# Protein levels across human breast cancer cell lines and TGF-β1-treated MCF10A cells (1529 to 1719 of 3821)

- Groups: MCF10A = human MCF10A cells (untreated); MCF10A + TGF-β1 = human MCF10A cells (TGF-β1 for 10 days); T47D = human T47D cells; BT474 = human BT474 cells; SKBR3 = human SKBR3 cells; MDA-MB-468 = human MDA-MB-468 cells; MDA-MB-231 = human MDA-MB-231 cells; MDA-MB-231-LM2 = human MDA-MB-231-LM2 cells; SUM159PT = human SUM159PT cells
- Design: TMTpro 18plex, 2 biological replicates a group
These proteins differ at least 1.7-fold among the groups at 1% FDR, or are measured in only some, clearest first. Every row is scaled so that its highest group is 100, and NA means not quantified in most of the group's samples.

| Gene name | Name | MCF10A | MCF10A + TGF-β1 | T47D | BT474 | SKBR3 | MDA-MB-468 | MDA-MB-231 | MDA-MB-231-LM2 | SUM159PT |
| --- | --- | --- | --- | --- | --- | --- | --- | --- | --- | --- |
| TMEM109 | Voltage-gated monoatomic cation channel TMEM109 | 51 | 63 | 100 | 57 | 36 | 79 | 70 | 75 | 82 |
| MTARC1 | Mitochondrial amidoxime-reducing component 1 | 70 | 32 | 100 | 75 | 45 | 66 | 62 | 78 | 32 |
| TXLNA | Alpha-taxilin | 46 | 53 | 46 | 44 | 39 | 100 | 76 | 67 | 54 |
| POLB | DNA polymerase beta | 44 | 45 | 100 | 93 | 40 | 55 | 49 | 48 | 48 |
| RAB5C | Ras-related protein Rab-5C | 44 | 42 | 69 | 56 | 100 | 39 | 43 | 45 | 46 |
| GNS | N-acetylglucosamine-6-sulfatase | 39 | 61 | 100 | 89 | 50 | 38 | 46 | 67 | 62 |
| FMNL2 | Formin-like protein 2 | 82 | 100 | 41 | 40 | 43 | 57 | 75 | 83 | 95 |
| TMEM263 | Transmembrane protein 263 | 47 | 100 | 46 | 74 | 43 | 40 | 84 | 65 | 70 |
| FKBP4 | Peptidyl-prolyl cis-trans isomerase FKBP4 | 63 | 47 | 98 | 81 | 100 | 41 | 43 | 51 | 44 |
| TMEM63A | Mechanosensitive cation channel TMEM63A | 37 | 56 | 57 | 88 | 100 | 62 | 33 | 32 | 47 |
| SH3BP4 | SH3 domain-binding protein 4 | 65 | 60 | 38 | 100 | 90 | 57 | 78 | 81 | 77 |
| PTPA | Serine/threonine-protein phosphatase 2A activator | 48 | 49 | 74 | 100 | 64 | 73 | 39 | 50 | 46 |
| CTAGE1 | cTAGE family member 2 | 26 | 29 | 100 | 30 | 37 | 27 | 30 | 40 | 48 |
| LMAN1 | Protein ERGIC-53 | 49 | 100 | 42 | 74 | 51 | 47 | 50 | 40 | 80 |
| GORASP2 | Golgi reassembly-stacking protein 2 | 47 | 78 | 44 | 100 | 51 | 71 | 40 | 39 | 53 |
| ERG28 | Ergosterol biosynthetic protein 28 homolog | 66 | 59 | 81 | 100 | 45 | 66 | 38 | 38 | 48 |
| EIF4A2 | Eukaryotic initiation factor 4A-II | 37 | 52 | 100 | 81 | 67 | 65 | 98 | 76 | 92 |
| DENND2D | DENN domain-containing protein 2D | 37 | 53 | 74 | 63 | 100 | 37 | 34 | 47 | 35 |
| CALU | Calumenin | 33 | 100 | 34 | 41 | 58 | 28 | 38 | 44 | 90 |
| DCAKD | Dephospho-CoA kinase domain-containing protein | 61 | 63 | 85 | 100 | 33 | 67 | 54 | 55 | 79 |
| PPP1R9B | Neurabin-2 | 43 | 52 | 44 | 100 | 39 | 43 | 47 | 51 | 63 |
| KPNA2 | Importin subunit alpha-1 | 48 | 40 | 60 | 54 | 76 | 58 | 100 | 92 | 46 |
| GLS | Glutaminase kidney isoform, mitochondrial | 86 | 90 | 45 | 59 | 40 | 48 | 59 | 54 | 100 |
| STIM1 | Stromal interaction molecule 1 | 68 | 67 | 44 | 39 | 77 | 100 | 58 | 75 | 75 |
| TBC1D8B | TBC1 domain family member 8B | 50 | 100 | 34 | 50 | 48 | 33 | 35 | 38 | 66 |
| KLF5 | Krueppel-like factor 5 | 100 | 71 | 31 | 50 | 41 | 80 | 55 | 48 | 68 |
| KRR1 | KRR1 small subunit processome component homolog | 64 | 46 | 39 | 49 | 59 | 55 | 100 | 72 | 42 |
| ADO | 2-aminoethanethiol dioxygenase | 40 | 50 | 61 | 63 | 66 | 32 | 65 | 100 | 69 |
| GSTM4 | Glutathione S-transferase Mu 4 | 35 | 37 | 80 | 43 | 82 | 59 | 56 | 100 | 76 |
| ACAT2 | Acetyl-CoA acetyltransferase, cytosolic | 65 | 72 | 47 | 54 | 43 | 100 | 64 | 54 | 39 |
| ITPK1 | Inositol-tetrakisphosphate 1-kinase | 77 | 46 | 78 | 100 | 80 | 42 | 47 | 45 | 41 |
| SRXN1 | Sulfiredoxin-1 | 67 | 60 | 100 | 32 | 70 | 64 | 53 | 57 | 62 |
| NTPCR | Cancer-related nucleoside-triphosphatase | 100 | 72 | 71 | 41 | 39 | 54 | 38 | 46 | 77 |
| PMVK | Phosphomevalonate kinase | 71 | 63 | 100 | 75 | 47 | 44 | 50 | 53 | 39 |
| WWP1 | NEDD4-like E3 ubiquitin-protein ligase WWP1 | 69 | 100 | 41 | 57 | 92 | 39 | 59 | 79 | 55 |
| IMPDH2 | Inosine-5'-monophosphate dehydrogenase 2 | 66 | 51 | 69 | 39 | 44 | 52 | 85 | 100 | 64 |
| NOP53 | Ribosome biogenesis protein NOP53 | 75 | 56 | 45 | 34 | 59 | 67 | 100 | 66 | 52 |
| PAWR | PRKC apoptosis WT1 regulator protein | 53 | 71 | 42 | 56 | 46 | 44 | 100 | 69 | 38 |
| CTDP1 | RNA polymerase II subunit A C-terminal domain phosphatase | 64 | 68 | 56 | 100 | 43 | 59 | 58 | 38 | 73 |
| HTATSF1 | 17S U2 SnRNP complex component HTATSF1 | 41 | 40 | 65 | 44 | 56 | 100 | 78 | 52 | 49 |
| ATP7A | Copper-transporting ATPase 1 | 41 | 56 | 51 | 89 | 50 | 83 | 35 | 48 | 100 |
| TPMT | Thiopurine S-methyltransferase | 55 | 70 | 88 | 85 | 100 | 99 | 43 | 42 | 47 |
| MEAK7 | MTOR-associated protein MEAK7 | 87 | 100 | 39 | 41 | 56 | 65 | 70 | 60 | 57 |
| DOP1B | Protein DOP1B | 43 | 40 | 61 | 100 | 78 | 50 | 44 | 49 | 44 |
| EPM2AIP1 | EPM2A-interacting protein 1 | 42 | 34 | 100 | 55 | 86 | 92 | 46 | 54 | 49 |
| AIDA | Axin interactor, dorsalization-associated protein | 73 | 100 | 40 | 40 | 54 | 43 | 53 | 57 | 59 |
| POLA2 | DNA polymerase alpha subunit B | 54 | 36 | 72 | 100 | 51 | 83 | 48 | 47 | 61 |
| SUCLG1 | Succinate--CoA ligase [ADP/GDP-forming] subunit alpha, mitochondrial | 86 | 65 | 68 | 97 | 100 | 40 | 55 | 45 | 70 |
| NT5C | 5'(3')-deoxyribonucleotidase, cytosolic type | 44 | 53 | 100 | 40 | 92 | 73 | 66 | 85 | 76 |
| ATF1 | Cyclic AMP-dependent transcription factor ATF-1 | 82 | 43 | 56 | 31 | 42 | 49 | 65 | 100 | 55 |
| PSMG3 | Proteasome assembly chaperone 3 | 52 | 48 | 66 | 44 | 38 | 100 | 47 | 49 | 57 |
| CASP6 | Caspase-6 | 49 | 49 | 39 | 100 | 42 | 44 | 39 | 47 | 54 |
| APOBEC3F | DNA dC->dU-editing enzyme APOBEC-3F | 44 | 48 | 45 | 91 | 37 | 62 | 48 | 79 | 100 |
| ACO2 | Aconitate hydratase, mitochondrial | 66 | 59 | 60 | 97 | 100 | 46 | 41 | 41 | 53 |
| CYRIA | CYFIP-related Rac1 interactor A | 42 | 44 | 45 | 39 | 100 | 44 | 37 | 33 | 36 |
| CHEK1 | Serine/threonine-protein kinase Chk1 | 53 | 49 | 99 | 47 | 52 | 91 | 100 | 100 | 42 |
| TANC2 | Protein TANC2 | 54 | 100 | 39 | 40 | 68 | 39 | 62 | 77 | 51 |
| SEC61B | Protein transport protein Sec61 subunit beta | 65 | 100 | 42 | 41 | 44 | 63 | 57 | 45 | 91 |
| ADD1 | Alpha-adducin | 71 | 100 | 45 | 66 | 39 | 59 | 80 | 83 | 62 |
| GLA | Alpha-galactosidase A | 90 | 70 | 88 | 43 | 57 | 56 | 39 | 49 | 100 |
| SKIC2 | Superkiller complex protein 2 | 70 | 85 | 100 | 63 | 84 | 71 | 39 | 50 | 68 |
| TCEAL5 | Transcription elongation factor A protein-like 5 | 43 | 61 | 100 | 49 | 39 | 63 | 47 | 68 | 56 |
| CAP2 | Adenylyl cyclase-associated protein 2 | 39 | 67 | 100 | 54 | 77 | 52 | 81 | 65 | 46 |
| CSTF1 | Cleavage stimulation factor subunit 1 | 48 | 58 | 54 | 100 | 53 | 38 | 58 | 59 | 43 |
| AK6 | Adenylate kinase isoenzyme 6 | 59 | 38 | 64 | 46 | 55 | 60 | 100 | 86 | 49 |
| GLRX3 | Glutaredoxin-3 | 100 | 91 | 57 | 39 | 77 | 74 | 92 | 75 | 75 |
| UTRN | Utrophin | 57 | 69 | 64 | 46 | 41 | 45 | 93 | 81 | 100 |
| PHF6 | PHD finger protein 6 | 64 | 53 | 74 | 38 | 59 | 88 | 100 | 87 | 65 |
| PKN1 | Serine/threonine-protein kinase N1 | 46 | 50 | 39 | 68 | 46 | 48 | 100 | 67 | 48 |
| DCK | Deoxycytidine kinase | 43 | 43 | 46 | 46 | 68 | 41 | 78 | 100 | 47 |
| LUZP1 | Leucine zipper protein 1 | 61 | 100 | 42 | 44 | 48 | 88 | 89 | 60 | 97 |
| DNASE2 | Deoxyribonuclease-2-alpha | 37 | 56 | 60 | 40 | 59 | 100 | 32 | 32 | 49 |
| OTUB1 | Ubiquitin thioesterase OTUB1 | 56 | 55 | 71 | 100 | 51 | 55 | 39 | 42 | 46 |
| NUDCD1 | NudC domain-containing protein 1 | 60 | 57 | 42 | 46 | 44 | 44 | 100 | 74 | 40 |
| ZNF280C | Zinc finger protein 280C | 52 | 41 | 47 | 39 | 32 | 41 | 100 | 76 | 52 |
| KCTD3 | BTB/POZ domain-containing protein KCTD3 | 68 | 57 | 100 | 30 | 41 | 54 | 43 | 34 | 38 |
| HDHD2 | Haloacid dehalogenase-like hydrolase domain-containing protein 2 | 49 | 50 | 81 | 100 | 43 | 47 | 42 | 35 | 67 |
| IDI1 | Isopentenyl-diphosphate Delta-isomerase 1 | 76 | 100 | 80 | 84 | 57 | 91 | 36 | 42 | 42 |
| HERPUD1 | Homocysteine-responsive endoplasmic reticulum-resident ubiquitin-like domain member 1 protein | 47 | 64 | 34 | 100 | 98 | 37 | 48 | 35 | 77 |
| RIOX2 | Ribosomal oxygenase 2 | 57 | 39 | 39 | 52 | 48 | 52 | 100 | 67 | 52 |
| NAPG | Gamma-soluble NSF attachment protein | 40 | 47 | 40 | 66 | 43 | 100 | 53 | 46 | 42 |
| BOD1 | Biorientation of chromosomes in cell division protein 1 | 54 | 57 | 72 | 46 | 29 | 59 | 54 | 100 | 65 |
| KIF14 | Kinesin-like protein KIF14 | 85 | 77 | 46 | 41 | 55 | 63 | 100 | 99 | 54 |
| GLUD1 | Glutamate dehydrogenase 1, mitochondrial | 88 | 55 | 47 | 100 | 40 | 47 | 55 | 58 | 54 |
| TBL2 | Transducin beta-like protein 2 | 50 | 72 | 48 | 72 | 100 | 43 | 40 | 47 | 56 |
| PFAS | Phosphoribosylformylglycinamidine synthase | 92 | 72 | 58 | 40 | 78 | 57 | 93 | 100 | 74 |
| CLNS1A | Methylosome subunit pICln | 100 | 61 | 83 | 36 | 54 | 60 | 67 | 78 | 66 |
| DYNC1LI2 | Cytoplasmic dynein 1 light intermediate chain 2 | 61 | 100 | 46 | 79 | 39 | 61 | 64 | 54 | 72 |
| HEXA | Beta-hexosaminidase subunit alpha | 50 | 58 | 60 | 100 | 96 | 40 | 39 | 48 | 81 |
| MIX23 | Protein MIX23 | 100 | 63 | 59 | 76 | 66 | 35 | 54 | 54 | 73 |
| SUCLG2 | Succinate--CoA ligase [GDP-forming] subunit beta, mitochondrial | 71 | 62 | 70 | 93 | 100 | 41 | 47 | 44 | 56 |
| KLRG2 | Killer cell lectin-like receptor subfamily G member 2 | 39 | 38 | 98 | 86 | 100 | 47 | 41 | 46 | 42 |
| ATP1B3 | Sodium/potassium-transporting ATPase subunit beta-3 | 100 | 69 | 50 | 38 | 69 | 69 | 57 | 62 | 85 |
| SAMD9L | Sterile alpha motif domain-containing protein 9-like | 80 | 100 | 47 | 32 | 34 | 45 | 69 | 59 | 72 |
| TBCEL | Tubulin-specific chaperone cofactor E-like protein | 40 | 55 | 100 | 59 | 68 | 45 | 60 | 88 | 84 |
| CS | Citrate synthase, mitochondrial | 60 | 55 | 78 | 83 | 100 | 60 | 39 | 49 | 67 |
| PRDX2 | Peroxiredoxin-2 | 62 | 56 | 59 | 100 | 60 | 53 | 41 | 38 | 47 |
| YWHAB | 14-3-3 protein beta/alpha | 46 | 54 | 47 | 100 | 40 | 40 | 47 | 51 | 40 |
| SEC31A | Protein transport protein Sec31A | 49 | 100 | 48 | 63 | 52 | 41 | 40 | 45 | 65 |
| KIF21A | Kinesin-like protein KIF21A | 70 | 60 | 100 | 69 | 79 | 45 | 39 | 54 | 60 |
| DSCC1 | Sister chromatid cohesion protein DCC1 | 44 | 38 | 55 | 52 | 100 | 44 | 93 | 68 | 48 |
| KIF15 | Kinesin-like protein KIF15 | 52 | 42 | 49 | 33 | 47 | 41 | 66 | 100 | 42 |
| MT-ND5 | NADH-ubiquinone oxidoreductase chain 5 | 76 | 69 | 51 | 48 | 100 | 60 | 56 | 53 | 39 |
| RHOT2 | Mitochondrial Rho GTPase 2 | 56 | 53 | 62 | 100 | 60 | 49 | 39 | 40 | 52 |
| MALT1 | Mucosa-associated lymphoid tissue lymphoma translocation protein 1 | 68 | 100 | 37 | 41 | 40 | 53 | 71 | 51 | 66 |
| SLC35A2 | UDP-galactose translocator | 39 | 53 | 75 | 100 | 51 | 62 | 36 | 38 | 40 |
| ARHGEF1 | Rho guanine nucleotide exchange factor 1 | 67 | 83 | 45 | 53 | 40 | 45 | 100 | 57 | 64 |
| BBX | HMG box transcription factor BBX | 82 | 69 | 63 | 65 | 40 | 56 | 98 | 90 | 100 |
| PTPN2 | Tyrosine-protein phosphatase non-receptor type 2 | 64 | 44 | 41 | 52 | 42 | 100 | 80 | 52 | 52 |
| LYN | Tyrosine-protein kinase Lyn | 79 | 64 | 41 | 42 | 44 | 45 | 68 | 69 | 100 |
| TOP2B | DNA topoisomerase 2-beta | 44 | 41 | 42 | 100 | 53 | 41 | 43 | 40 | 55 |
| GRHPR | Glyoxylate reductase/hydroxypyruvate reductase | 76 | 66 | 51 | 71 | 100 | 40 | 48 | 50 | 65 |
| CHORDC1 | Cysteine and histidine-rich domain-containing protein 1 | 72 | 56 | 100 | 39 | 72 | 86 | 67 | 61 | 76 |
| TCOF1 | Treacle protein | 97 | 64 | 61 | 40 | 100 | 51 | 60 | 60 | 59 |
| TRIP6 | Thyroid receptor-interacting protein 6 | 100 | 85 | 35 | 44 | 62 | 55 | 50 | 60 | 81 |
| NUCB2 | Nucleobindin-2 | 38 | 93 | 75 | 95 | 83 | 53 | 54 | 69 | 100 |
| TMEM167A | Protein kish-A | 52 | 100 | 72 | 40 | 36 | 56 | 55 | 45 | 70 |
| PNPLA4 | Patatin-like phospholipase domain-containing protein 4 | 73 | 58 | 44 | 100 | 39 | 42 | 36 | 38 | 34 |
| PDIA3 | Protein disulfide-isomerase A3 | 60 | 79 | 68 | 62 | 72 | 53 | 40 | 42 | 100 |
| DBT | Lipoamide acyltransferase component of branched-chain alpha-keto acid dehydrogenase complex, mitochondrial | 47 | 49 | 74 | 100 | 70 | 48 | 41 | 43 | 51 |
| TDRKH | Tudor and KH domain-containing protein | 46 | 54 | 100 | 74 | 47 | 60 | 58 | 57 | 39 |
| SLC7A1 | High affinity cationic amino acid transporter 1 | 63 | 45 | 39 | 42 | 100 | 42 | 58 | 67 | 45 |
| OGFR | Opioid growth factor receptor | 69 | 68 | 47 | 46 | 65 | 41 | 88 | 100 | 63 |
| TMPO | Lamina-associated polypeptide 2, isoform alpha | 59 | 41 | 64 | 54 | 80 | 41 | 100 | 85 | 56 |
| CHEK2 | Serine/threonine-protein kinase Chk2 | 78 | 47 | 74 | 81 | 99 | 100 | 37 | 45 | 75 |
| VASP | Vasodilator-stimulated phosphoprotein | 82 | 100 | 51 | 41 | 56 | 83 | 91 | 60 | 67 |
| CWF19L1 | CWF19-like protein 1 | 51 | 43 | 100 | 49 | 39 | 53 | 54 | 56 | 52 |
| EEF1B2 | Elongation factor 1-beta | 66 | 61 | 41 | 49 | 50 | 62 | 99 | 100 | 62 |
| CENPE | Centromere-associated protein E | 43 | 39 | 42 | 35 | 46 | 60 | 91 | 100 | 45 |
| TRAP1 | Heat shock protein 75 kDa, mitochondrial | 75 | 40 | 64 | 61 | 100 | 51 | 49 | 44 | 46 |
| MAPRE3 | Microtubule-associated protein RP/EB family member 3 | 68 | 94 | 41 | 44 | 46 | 41 | 44 | 52 | 100 |
| NEK7 | Serine/threonine-protein kinase Nek7 | 65 | 68 | 62 | 56 | 69 | 39 | 94 | 100 | 65 |
| PFKL | ATP-dependent 6-phosphofructokinase, liver type | 49 | 56 | 65 | 76 | 100 | 51 | 39 | 56 | 64 |
| UBA7 | Ubiquitin-like modifier-activating enzyme 7 | 36 | 48 | 38 | 32 | 43 | 48 | 45 | 54 | 100 |
| SLC27A3 | Long-chain fatty acid transport protein 3 | 57 | 46 | 36 | 100 | 78 | 77 | 42 | 48 | 42 |
| C11orf54 | Ester hydrolase C11orf54 | 33 | 31 | 100 | 47 | 63 | 94 | 45 | 75 | 44 |
| CEP97 | Centrosomal protein of 97 kDa | 55 | 53 | 49 | 37 | 51 | 50 | 72 | 100 | 51 |
| ALDH1L1 | Cytosolic 10-formyltetrahydrofolate dehydrogenase | 32 | 32 | 27 | 27 | 100 | 30 | 36 | 41 | 31 |
| TPI1 | Triosephosphate isomerase | 64 | 65 | 36 | 70 | 84 | 36 | 50 | 87 | 100 |
| PTGR1 | Prostaglandin reductase 1 | 52 | 73 | 100 | 54 | 46 | 51 | 42 | 95 | 85 |
| HOOK3 | Protein Hook homolog 3 | 51 | 100 | 75 | 41 | 53 | 53 | 71 | 81 | 87 |
| LTV1 | Protein LTV1 homolog | 63 | 72 | 47 | 39 | 68 | 76 | 100 | 74 | 63 |
| DTD1 | D-aminoacyl-tRNA deacylase 1 | 96 | 94 | 66 | 37 | 100 | 66 | 84 | 99 | 73 |
| H1-10 | Histone H1.10 | 45 | 39 | 53 | 69 | 55 | 57 | 48 | 53 | 100 |
| NT5C3A | Cytosolic 5'-nucleotidase 3A | 47 | 42 | 68 | 100 | 58 | 62 | 57 | 57 | 40 |
| KIAA1217 | Sickle tail protein homolog | 86 | 64 | 56 | 100 | 87 | 77 | 38 | 49 | 87 |
| PTK2 | Focal adhesion kinase 1 | 81 | 100 | 51 | 75 | 42 | 46 | 96 | 78 | 64 |
| POGLUT1 | Protein O-glucosyltransferase 1 | 69 | 87 | 100 | 55 | 40 | 69 | 69 | 64 | 97 |
| DHPS | Deoxyhypusine synthase | 52 | 45 | 40 | 48 | 50 | 62 | 100 | 65 | 47 |
| HOMER3 | Homer protein homolog 3 | 71 | 100 | 38 | 57 | 43 | 96 | 55 | 61 | 59 |
| CNP | 2',3'-cyclic-nucleotide 3'-phosphodiesterase | 56 | 53 | 63 | 37 | 100 | 61 | 65 | 62 | 61 |
| CCDC124 | Coiled-coil domain-containing protein 124 | 77 | 66 | 56 | 38 | 44 | 68 | 100 | 74 | 67 |
| PLXNB2 | Plexin-B2 | 49 | 47 | 67 | 62 | 77 | 100 | 41 | 45 | 70 |
| ANXA11 | Annexin A11 | 67 | 48 | 44 | 40 | 100 | 54 | 41 | 51 | 58 |
| SIN3B | Paired amphipathic helix protein Sin3b | 39 | 46 | 98 | 67 | 55 | 61 | 100 | 78 | 61 |
| RASAL2 | Ras GTPase-activating protein nGAP | 63 | 100 | 54 | 37 | 56 | 78 | 96 | 94 | 62 |
| SNX4 | Sorting nexin-4 | 79 | 89 | 50 | 38 | 79 | 83 | 59 | 55 | 100 |
| CDK1 | Cyclin-dependent kinase 1 | 60 | 55 | 76 | 41 | 62 | 71 | 78 | 100 | 44 |
| WDR41 | WD repeat-containing protein 41 | 81 | 100 | 53 | 38 | 68 | 55 | 63 | 62 | 77 |
| MCU | Calcium uniporter protein, mitochondrial | 47 | 42 | 36 | 60 | 100 | 60 | 38 | 49 | 52 |
| UBQLN2 | Ubiquilin-2 | 58 | 85 | 62 | 53 | 46 | 100 | 40 | 44 | 77 |
| DPP9 | Dipeptidyl peptidase 9 | 68 | 100 | 40 | 58 | 74 | 42 | 61 | 74 | 57 |
| MVK | Mevalonate kinase | 71 | 79 | 83 | 100 | 80 | 52 | 46 | 42 | 51 |
| GNL2 | Nucleolar GTP-binding protein 2 | 82 | 61 | 45 | 41 | 63 | 80 | 100 | 66 | 53 |
| GSTZ1 | Maleylacetoacetate isomerase | 31 | 30 | 91 | 100 | 29 | 24 | 23 | 27 | 43 |
| IBA57 | Iron-sulfur cluster assembly factor IBA57, mitochondrial | 89 | 91 | 100 | 94 | 93 | 66 | 43 | 56 | 43 |
| INF2 | Inverted formin-2 | 68 | 60 | 39 | 100 | 67 | 74 | 50 | 52 | 63 |
| VGLL4 | Transcription cofactor vestigial-like protein 4 | 47 | 39 | 65 | 100 | 81 | 58 | 37 | 47 | 57 |
| BLM | RecQ-like DNA helicase BLM | 37 | 33 | 37 | 38 | 51 | 44 | 55 | 100 | 32 |
| WFS1 | Wolframin | 41 | 55 | 100 | 69 | 55 | 65 | 94 | 80 | 51 |
| RBM23 | Probable RNA-binding protein 23 | 42 | 38 | 40 | 100 | 51 | 54 | 54 | 55 | 51 |
| TMEM33 | Transmembrane protein 33 | 92 | 72 | 57 | 76 | 40 | 76 | 100 | 67 | 77 |
| MPDU1 | Mannose-P-dolichol utilization defect 1 protein | 59 | 100 | 60 | 86 | 66 | 37 | 51 | 53 | 49 |
| IDH3A | Isocitrate dehydrogenase [NAD] subunit alpha, mitochondrial | 76 | 60 | 52 | 79 | 100 | 51 | 40 | 51 | 56 |
| CCNA2 | Cyclin-A2 | 47 | 35 | 45 | 40 | 48 | 69 | 72 | 100 | 54 |
| EEF2K | Eukaryotic elongation factor 2 kinase | 55 | 64 | 52 | 64 | 100 | 38 | 46 | 62 | 77 |
| KIF13B | Kinesin-like protein KIF13B | 43 | 42 | 43 | 100 | 46 | 70 | 45 | 46 | 42 |
| NELFB | Negative elongation factor B | 62 | 48 | 100 | 81 | 60 | 40 | 76 | 69 | 61 |
| GPHN | Gephyrin | 72 | 50 | 84 | 49 | 100 | 41 | 60 | 61 | 59 |
| ISOC2 | Isochorismatase domain-containing protein 2 | 60 | 45 | 74 | 82 | 100 | 81 | 39 | 35 | 53 |
| FSAF1 | 40S small subunit processome assembly factor 1 | 100 | 53 | 56 | 36 | 64 | 59 | 57 | 47 | 60 |
| ASNS | Asparagine synthetase [glutamine-hydrolyzing] | 82 | 46 | 68 | 52 | 79 | 84 | 85 | 100 | 42 |
| ARF3 | ADP-ribosylation factor 3 | 58 | 46 | 100 | 78 | 75 | 52 | 42 | 44 | 50 |
| HSD17B4 | Peroxisomal multifunctional enzyme type 2 | 86 | 89 | 96 | 100 | 43 | 94 | 50 | 58 | 98 |
| NSF | Vesicle-fusing ATPase | 41 | 47 | 100 | 84 | 75 | 51 | 65 | 61 | 73 |
| HEATR6 | HEAT repeat-containing protein 6 | 46 | 55 | 55 | 100 | 39 | 35 | 54 | 60 | 53 |
| SUCLA2 | Succinate--CoA ligase [ADP-forming] subunit beta, mitochondrial | 100 | 75 | 60 | 95 | 81 | 41 | 64 | 51 | 79 |
| MPDZ | Multiple PDZ domain protein | 62 | 85 | 45 | 42 | 40 | 43 | 55 | 61 | 100 |
| ZNF532 | Zinc finger protein 532 | 45 | 54 | 56 | 46 | 32 | 74 | 48 | 54 | 100 |
| HARS1 | Histidine--tRNA ligase, cytoplasmic | 90 | 100 | 98 | 42 | 93 | 55 | 75 | 82 | 58 |
| CYB5R3 | NADH-cytochrome b5 reductase 3 | 59 | 100 | 45 | 59 | 48 | 43 | 50 | 59 | 100 |